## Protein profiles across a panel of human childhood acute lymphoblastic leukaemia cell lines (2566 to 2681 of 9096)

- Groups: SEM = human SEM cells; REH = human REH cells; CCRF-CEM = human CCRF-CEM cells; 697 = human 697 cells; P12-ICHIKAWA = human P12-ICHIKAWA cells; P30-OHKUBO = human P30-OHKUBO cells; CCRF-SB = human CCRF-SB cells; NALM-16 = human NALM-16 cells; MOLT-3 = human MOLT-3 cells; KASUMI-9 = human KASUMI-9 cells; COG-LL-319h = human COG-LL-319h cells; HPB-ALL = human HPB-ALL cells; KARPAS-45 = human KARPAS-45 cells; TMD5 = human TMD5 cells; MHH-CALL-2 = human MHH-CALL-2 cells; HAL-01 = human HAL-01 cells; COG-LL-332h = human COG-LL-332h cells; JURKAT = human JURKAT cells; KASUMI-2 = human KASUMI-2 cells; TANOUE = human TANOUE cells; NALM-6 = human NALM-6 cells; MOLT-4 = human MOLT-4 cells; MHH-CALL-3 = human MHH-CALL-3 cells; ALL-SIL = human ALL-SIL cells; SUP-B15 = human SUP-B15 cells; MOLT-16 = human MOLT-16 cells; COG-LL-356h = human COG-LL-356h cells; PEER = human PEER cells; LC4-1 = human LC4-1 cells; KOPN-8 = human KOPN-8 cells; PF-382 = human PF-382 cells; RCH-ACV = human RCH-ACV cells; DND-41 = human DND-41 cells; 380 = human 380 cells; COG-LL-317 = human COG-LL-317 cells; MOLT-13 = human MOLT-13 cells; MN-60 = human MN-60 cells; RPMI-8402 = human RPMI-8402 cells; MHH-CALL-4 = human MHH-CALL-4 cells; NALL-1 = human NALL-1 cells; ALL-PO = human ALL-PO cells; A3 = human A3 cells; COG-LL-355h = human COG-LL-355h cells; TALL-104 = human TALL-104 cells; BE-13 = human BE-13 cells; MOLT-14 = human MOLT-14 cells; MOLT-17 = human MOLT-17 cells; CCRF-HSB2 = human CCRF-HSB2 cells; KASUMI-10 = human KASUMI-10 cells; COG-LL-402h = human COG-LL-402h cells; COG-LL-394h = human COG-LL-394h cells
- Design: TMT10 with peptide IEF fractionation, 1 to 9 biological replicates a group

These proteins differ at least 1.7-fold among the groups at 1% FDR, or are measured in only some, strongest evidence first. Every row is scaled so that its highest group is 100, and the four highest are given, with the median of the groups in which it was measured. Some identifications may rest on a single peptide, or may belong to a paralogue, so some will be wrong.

- CASZ1, Zinc finger protein castor homolog 1	KASUMI-9 (100), DND-41 (99), HAL-01 (92), PF-382 (90), median of 51 (59)
- SETX, Probable helicase senataxin	COG-LL-402h (100), COG-LL-394h (89), MHH-CALL-3 (89), P30-OHKUBO (81), median of 51 (64)
- LCMT2, tRNA wybutosine-synthesizing protein 4	KARPAS-45 (100), HPB-ALL (85), PF-382 (83), MHH-CALL-2 (77), median of 51 (57)
- SIKE1, Suppressor of IKBKE 1	JURKAT (100), P12-ICHIKAWA (80), DND-41 (78), MOLT-17 (76), median of 51 (52)
- PFN1, Profilin-1	TALL-104 (100), CCRF-HSB2 (67), CCRF-SB (64), COG-LL-356h (60), median of 51 (44)
- ICA1L, islet cell autoantigen 1 like	NALM-16 (100), A3 (64), CCRF-SB (51), REH (45), median of 44 (25)
- TMT1B, Thiol S-methyltransferase TMT1B	NALM-16 (100), TANOUE (89), MHH-CALL-3 (53), LC4-1 (51), median of 51 (20)
- NCKAP1L, Nck-associated protein 1-like	TALL-104 (100), COG-LL-394h (98), COG-LL-355h (95), 380 (90), median of 51 (59)
- LAX1, Lymphocyte transmembrane adapter 1	TMD5 (100), MN-60 (96), P12-ICHIKAWA (96), ALL-SIL (96), median of 51 (50)
- PPP1R37, Protein phosphatase 1 regulatory subunit 37	COG-LL-394h (100), COG-LL-355h (93), SUP-B15 (93), MHH-CALL-4 (93), median of 51 (43)
- MSANTD2, Myb/SANT-like DNA-binding domain-containing protein 2	CCRF-HSB2 (100), HPB-ALL (95), JURKAT (91), MOLT-13 (86), median of 51 (66)
- FAN1, Fanconi-associated nuclease 1	A3 (100), MHH-CALL-2 (89), MOLT-4 (87), MOLT-3 (84), median of 51 (57)
- AGO4, Protein argonaute-4	COG-LL-355h (100), COG-LL-402h (93), P30-OHKUBO (88), TMD5 (88), median of 51 (58)
- DLG3, Disks large homolog 3	TMD5 (100), RCH-ACV (99), HPB-ALL (94), MHH-CALL-3 (92), median of 51 (70)
- TMCO4, Transmembrane and coiled-coil domain-containing protein 4	LC4-1 (100), 380 (95), KASUMI-2 (88), COG-LL-402h (87), median of 51 (53)
- SYT11, Synaptotagmin-11	COG-LL-402h (100), COG-LL-319h (50), COG-LL-317 (49), 380 (46), median of 47 (14)
- ULK3, Serine/threonine-protein kinase ULK3	COG-LL-355h (100), A3 (75), COG-LL-394h (74), PEER (70), median of 51 (45)
- RHOBTB3, Rho-related BTB domain-containing protein 3	KOPN-8 (100), 697 (87), ALL-PO (52), KASUMI-2 (43), median of 43 (26)
- TRAK2, Trafficking kinesin-binding protein 2	SUP-B15 (100), 697 (93), P30-OHKUBO (80), COG-LL-394h (78), median of 51 (46)
- SEC14L1, SEC14-like protein 1	COG-LL-356h (100), DND-41 (74), CCRF-SB (69), BE-13 (67), median of 51 (38)
- HDGF, Hepatoma-derived growth factor	MHH-CALL-3 (100), KASUMI-9 (98), NALL-1 (98), MN-60 (90), median of 51 (58)
- AZI2, 5-azacytidine-induced protein 2	CCRF-HSB2 (100), BE-13 (94), DND-41 (93), RPMI-8402 (88), median of 51 (51)
- MYCBP2, MYC binding protein 2	NALL-1 (100), COG-LL-394h (96), MHH-CALL-3 (85), COG-LL-355h (82), median of 51 (57)
- ETHE1, Persulfide dioxygenase ETHE1, mitochondrial	TALL-104 (100), NALM-16 (96), PEER (84), TMD5 (84), median of 51 (52)
- PRR15, Proline-rich protein 15	MHH-CALL-3 (100), LC4-1 (59), MHH-CALL-2 (49), NALM-16 (47), median of 43 (10)
- STAM2, Signal transducing adapter molecule 2	CCRF-SB (100), KOPN-8 (85), MN-60 (83), KASUMI-10 (82), median of 51 (62)
- DECR1, 2,4-dienoyl-CoA reductase [(3E)-enoyl-CoA-producing], mitochondrial	697 (100), RCH-ACV (97), LC4-1 (79), COG-LL-402h (78), median of 51 (57)
- SH3BGRL, Adapter SH3BGRL	KASUMI-10 (100), COG-LL-355h (81), TMD5 (73), 380 (65), median of 51 (44)
- CHML, Rab proteins geranylgeranyltransferase component A 2	COG-LL-319h (100), KASUMI-2 (90), MHH-CALL-3 (74), KASUMI-10 (72), median of 51 (46)
- GLB1, Beta-galactosidase	TALL-104 (100), PEER (93), COG-LL-355h (91), RPMI-8402 (86), median of 51 (45)
- TPBG, Trophoblast glycoprotein	SUP-B15 (100), COG-LL-319h (61), SEM (58), MHH-CALL-3 (52), median of 46 (20)
- ZNF74, Zinc finger protein 74	JURKAT (100), ALL-PO (82), SUP-B15 (74), KARPAS-45 (73), median of 45 (49)
- TP53BP2, Apoptosis-stimulating of p53 protein 2	RCH-ACV (100), KARPAS-45 (99), COG-LL-319h (99), MHH-CALL-3 (98), median of 51 (71)
- MAP4, microtubule associated protein 4	DND-41 (100), NALM-6 (86), CCRF-HSB2 (75), NALM-16 (75), median of 51 (45)
- TRIM21, E3 ubiquitin-protein ligase TRIM21	CCRF-SB (100), COG-LL-356h (91), TALL-104 (86), CCRF-HSB2 (63), median of 51 (43)
- NFKBIA, NFKB inhibitor alpha	COG-LL-319h (100), MHH-CALL-3 (100), KASUMI-2 (95), NALM-16 (94), median of 51 (62)
- ABCC1, Multidrug resistance-associated protein 1	CCRF-HSB2 (100), HPB-ALL (89), JURKAT (83), PF-382 (82), median of 51 (59)
- DBNL, Drebrin-like protein	KASUMI-10 (100), TALL-104 (98), COG-LL-394h (93), CCRF-SB (87), median of 51 (56)
- AK3, GTP:AMP phosphotransferase AK3, mitochondrial	COG-LL-355h (100), KASUMI-10 (80), KASUMI-9 (77), TMD5 (73), median of 51 (46)
- RBP1, Retinol-binding protein 1	NALM-6 (100), P30-OHKUBO (64), HAL-01 (54), COG-LL-402h (28), median of 49 (9)
- RTN4R, Reticulon-4 receptor	NALL-1 (100), ALL-PO (99), RCH-ACV (88), REH (82), median of 51 (36)
- COX7A2L, Cytochrome c oxidase subunit 7A2-like, mitochondrial	KASUMI-10 (100), MHH-CALL-4 (92), MHH-CALL-3 (90), RPMI-8402 (87), median of 51 (55)
- AK5, Adenylate kinase isoenzyme 5	NALM-16 (100), P30-OHKUBO (73), SEM (72), KASUMI-9 (53), median of 51 (14)
- HMGCS1, Hydroxymethylglutaryl-CoA synthase, cytoplasmic	P30-OHKUBO (100), JURKAT (94), MOLT-4 (92), BE-13 (88), median of 51 (44)
- COBL, Protein cordon-bleu	KASUMI-9 (100), P30-OHKUBO (62), NALM-6 (38), COG-LL-402h (29), median of 32 (9)
- GLMN, Glomulin	MOLT-4 (100), ALL-PO (96), BE-13 (95), MN-60 (90), median of 51 (64)
- PBK, Lymphokine-activated killer T-cell-originated protein kinase	MOLT-17 (100), RPMI-8402 (90), KARPAS-45 (90), MOLT-3 (88), median of 51 (58)
- PAX6, paired box 6	SEM (100), MOLT-4 (90), KARPAS-45 (78), MHH-CALL-2 (68), median of 49 (15)
- FYCO1, FYVE and coiled-coil domain-containing protein 1	TALL-104 (100), COG-LL-355h (98), COG-LL-394h (95), DND-41 (87), median of 51 (57)
- RPP25, Ribonuclease P protein subunit p25	CCRF-HSB2 (100), NALM-16 (81), RPMI-8402 (79), CCRF-SB (67), median of 45 (17)
- DNAAF5, Dynein axonemal assembly factor 5	A3 (100), ALL-PO (88), TANOUE (88), 697 (85), median of 51 (58)
- MLXIP, MLX-interacting protein	COG-LL-355h (100), MHH-CALL-4 (77), 380 (67), COG-LL-317 (62), median of 51 (46)
- AJUBA, LIM domain-containing protein ajuba	MHH-CALL-2 (100), NALM-16 (68), RPMI-8402 (67), RCH-ACV (65), median of 51 (35)
- TRAP1, Heat shock protein 75 kDa, mitochondrial	MN-60 (100), 697 (97), TANOUE (96), COG-LL-356h (85), median of 51 (55)
- PRKACA, cAMP-dependent protein kinase catalytic subunit alpha	COG-LL-394h (100), TALL-104 (83), COG-LL-355h (82), COG-LL-332h (71), median of 51 (51)
- DHRSX, Polyprenol dehydrogenase	COG-LL-394h (100), TANOUE (88), TMD5 (84), ALL-PO (78), median of 51 (47)
- CLUAP1, clusterin associated protein 1	MOLT-14 (100), COG-LL-402h (81), MHH-CALL-4 (77), RPMI-8402 (77), median of 51 (54)
- IDH2, Isocitrate dehydrogenase [NADP], mitochondrial	COG-LL-394h (100), KARPAS-45 (86), COG-LL-355h (84), LC4-1 (76), median of 51 (54)
- PLD2, Phospholipase D2	TALL-104 (100), TANOUE (76), COG-LL-356h (74), SEM (72), median of 51 (46)
- SMIM14, Small integral membrane protein 14	COG-LL-356h (100), CCRF-SB (68), COG-LL-402h (65), MHH-CALL-3 (31), median of 44 (20)
- RAPGEF1, Rap guanine nucleotide exchange factor 1	TALL-104 (100), CCRF-SB (92), 380 (91), COG-LL-356h (89), median of 51 (61)
- PAAT, ATPase PAAT	A3 (100), JURKAT (79), COG-LL-402h (76), HPB-ALL (76), median of 51 (58)
- NHSL1, NHS-like protein 1	697 (100), NALM-6 (98), COG-LL-402h (92), KASUMI-2 (80), median of 51 (45)
- EPS15, Epidermal growth factor receptor substrate 15	COG-LL-356h (100), CCRF-SB (87), ALL-PO (86), NALL-1 (85), median of 51 (62)
- CPOX, Oxygen-dependent coproporphyrinogen-III oxidase, mitochondrial	COG-LL-356h (100), CCRF-HSB2 (94), CCRF-SB (89), TALL-104 (68), median of 51 (38)
- PPP1R3F, Protein phosphatase 1 regulatory subunit 3F	TALL-104 (100), JURKAT (92), NALM-16 (80), KARPAS-45 (71), median of 51 (45)
- LIAT1, Protein LIAT1	MOLT-17 (100), NALM-16 (95), MHH-CALL-4 (89), P12-ICHIKAWA (86), median of 51 (35)
- KMT2A, Histone-lysine N-methyltransferase 2A	RPMI-8402 (100), MOLT-13 (77), HPB-ALL (67), P12-ICHIKAWA (64), median of 51 (49)
- ARID5A, AT-rich interactive domain-containing protein 5A	SUP-B15 (100), LC4-1 (84), MHH-CALL-3 (81), MHH-CALL-4 (75), median of 51 (35)
- RBAK, RB-associated KRAB zinc finger protein	HPB-ALL (100), RCH-ACV (66), A3 (65), REH (64), median of 51 (41)
- PARP10, poly(ADP-ribose) polymerase family member 10	TALL-104 (100), COG-LL-356h (91), COG-LL-355h (90), CCRF-SB (84), median of 51 (47)
- TESK2, Dual specificity testis-specific protein kinase 2	LC4-1 (100), P30-OHKUBO (71), COG-LL-355h (53), KASUMI-9 (53), median of 51 (33)
- WDR91, WD repeat-containing protein 91	COG-LL-355h (100), COG-LL-402h (82), KASUMI-10 (81), COG-LL-394h (79), median of 51 (44)
- TNFRSF10B, Tumor necrosis factor receptor superfamily member 10B	COG-LL-355h (100), MN-60 (86), 380 (66), COG-LL-356h (53), median of 51 (24)
- UBAC2, Ubiquitin-associated domain-containing protein 2	COG-LL-394h (100), COG-LL-402h (89), P30-OHKUBO (84), KARPAS-45 (83), median of 51 (63)
- MROH1, maestro heat like repeat family member 1	TALL-104 (100), COG-LL-355h (94), MHH-CALL-4 (79), CCRF-HSB2 (64), median of 51 (38)
- DPH6, Diphthine--ammonia ligase	ALL-PO (100), MOLT-4 (93), COG-LL-356h (90), SUP-B15 (87), median of 51 (50)
- FRY, Protein furry homolog	KARPAS-45 (100), MOLT-16 (74), MN-60 (67), SEM (51), median of 51 (15)
- TEX2, Testis-expressed protein 2	RPMI-8402 (100), MOLT-13 (73), MOLT-3 (63), KARPAS-45 (62), median of 51 (46)
- TNFRSF10A, TNF receptor superfamily member 10a	MN-60 (100), TANOUE (69), COG-LL-394h (64), 697 (53), median of 51 (14)
- DYNC1LI2, Cytoplasmic dynein 1 light intermediate chain 2	HPB-ALL (100), TALL-104 (86), MOLT-14 (68), MOLT-17 (59), median of 51 (44)
- UPF3A, Regulator of nonsense transcripts 3A	MN-60 (100), TANOUE (88), P30-OHKUBO (81), BE-13 (78), median of 51 (50)
- ZSCAN18, Zinc finger and SCAN domain-containing protein 18	COG-LL-402h (100), P12-ICHIKAWA (96), MOLT-14 (91), HPB-ALL (82), median of 51 (57)
- SCAMP2, Secretory carrier-associated membrane protein 2	COG-LL-355h (100), TALL-104 (74), COG-LL-394h (69), CCRF-SB (67), median of 51 (39)
- NEIL1, Endonuclease 8-like 1	MHH-CALL-2 (100), KOPN-8 (93), 380 (92), NALM-16 (57), median of 51 (14)
- DSTN, Destrin	P12-ICHIKAWA (100), ALL-SIL (100), RPMI-8402 (96), 697 (90), median of 51 (48)
- EPM2AIP1, EPM2A-interacting protein 1	COG-LL-402h (100), MOLT-14 (93), COG-LL-319h (88), COG-LL-317 (85), median of 51 (60)
- MRC1, Macrophage mannose receptor 1	KASUMI-10 (100), SUP-B15 (77), NALL-1 (52), TMD5 (50), median of 46 (7)
- ZFY, Zinc finger Y-chromosomal protein	COG-LL-402h (100), 697 (89), SUP-B15 (87), MOLT-3 (79), median of 51 (27)
- MTMR12, Myotubularin-related protein 12	COG-LL-402h (100), MN-60 (87), SEM (69), TALL-104 (67), median of 51 (46)
- TEAD4, Transcriptional enhancer factor TEF-3	HAL-01 (100), 697 (71), A3 (60), SEM (55), median of 44 (21)
- ZBTB18, Zinc finger and BTB domain-containing protein 18	COG-LL-402h (100), MHH-CALL-3 (91), COG-LL-319h (87), 380 (79), median of 51 (45)
- KIF3C, Kinesin-like protein KIF3C	NALM-16 (100), CCRF-HSB2 (94), KARPAS-45 (82), TALL-104 (76), median of 51 (53)
- TMEM102, Transmembrane protein 102	COG-LL-402h (100), LC4-1 (93), MN-60 (93), CCRF-HSB2 (89), median of 51 (56)
- SNTA1, Alpha-1-syntrophin	697 (100), RCH-ACV (72), MOLT-17 (46), COG-LL-402h (39), median of 51 (22)
- ZNF141, Zinc finger protein 141	HPB-ALL (100), DND-41 (83), COG-LL-355h (70), COG-LL-402h (55), median of 42 (21)
- ACSF2, Medium-chain acyl-CoA ligase ACSF2, mitochondrial	COG-LL-355h (100), MHH-CALL-4 (62), COG-LL-394h (61), LC4-1 (59), median of 51 (37)
- COG3, Conserved oligomeric Golgi complex subunit 3	TANOUE (100), MN-60 (71), ALL-PO (67), COG-LL-402h (63), median of 51 (50)
- ALDOA, Fructose-bisphosphate aldolase A	PEER (100), MOLT-17 (88), MOLT-16 (78), CCRF-HSB2 (48), median of 50 (12)
- ASB9, Ankyrin repeat and SOCS box protein 9	RPMI-8402 (100), MOLT-4 (67), MOLT-13 (49), CCRF-CEM (42), median of 50 (14)
- RASA1, Ras GTPase-activating protein 1	TMD5 (100), TALL-104 (78), CCRF-SB (77), LC4-1 (76), median of 51 (47)
- PANK3, Pantothenate kinase 3	JURKAT (100), MOLT-4 (65), COG-LL-332h (59), 697 (54), median of 51 (36)
- COL9A2, Collagen alpha-2(IX) chain	CCRF-SB (100), COG-LL-356h (73), SEM (52), MN-60 (51), median of 40 (19)
- SRA1, Steroid receptor RNA activator 1	CCRF-SB (100), COG-LL-356h (91), TALL-104 (76), DND-41 (75), median of 51 (49)
- CEP68, Centrosomal protein of 68 kDa	MHH-CALL-4 (100), COG-LL-394h (93), NALM-16 (91), COG-LL-355h (84), median of 51 (53)
- ZKSCAN1, Zinc finger protein with KRAB and SCAN domains 1	KASUMI-9 (100), MOLT-4 (94), ALL-PO (93), P12-ICHIKAWA (89), median of 51 (70)
- POP1, Ribonucleases P/MRP protein subunit POP1	ALL-PO (100), 697 (87), TANOUE (82), COG-LL-356h (81), median of 51 (48)
- TRMT1L, tRNA (guanine(27)-N(2))-dimethyltransferase	MN-60 (100), SUP-B15 (75), ALL-PO (75), COG-LL-356h (71), median of 51 (55)
- TRGV3, T cell receptor gamma variable 3	MOLT-14 (100), MOLT-13 (78), HPB-ALL (75), CCRF-CEM (47), median of 34 (8)
- OPLAH, 5-oxoprolinase	PEER (100), A3 (93), TALL-104 (90), MN-60 (64), median of 51 (32)
- FAM50B, Protein FAM50B	COG-LL-402h (100), MHH-CALL-4 (88), KASUMI-10 (84), COG-LL-356h (70), median of 36 (15)
- TMA7, Translation machinery-associated protein 7	COG-LL-332h (100), RPMI-8402 (87), MOLT-4 (80), ALL-SIL (79), median of 51 (61)
- MDN1, Midasin	ALL-PO (100), SEM (78), JURKAT (78), TANOUE (75), median of 51 (55)
- S100A16, Protein S100-A16	SUP-B15 (100), TMD5 (87), NALL-1 (86), NALM-16 (81), median of 51 (12)
- SPARC, SPARC	ALL-PO (100), COG-LL-356h (96), TMD5 (86), SUP-B15 (81), median of 50 (24)
- ANXA3, Annexin A3	PEER (100), RPMI-8402 (68), A3 (48), MOLT-4 (36), median of 51 (7)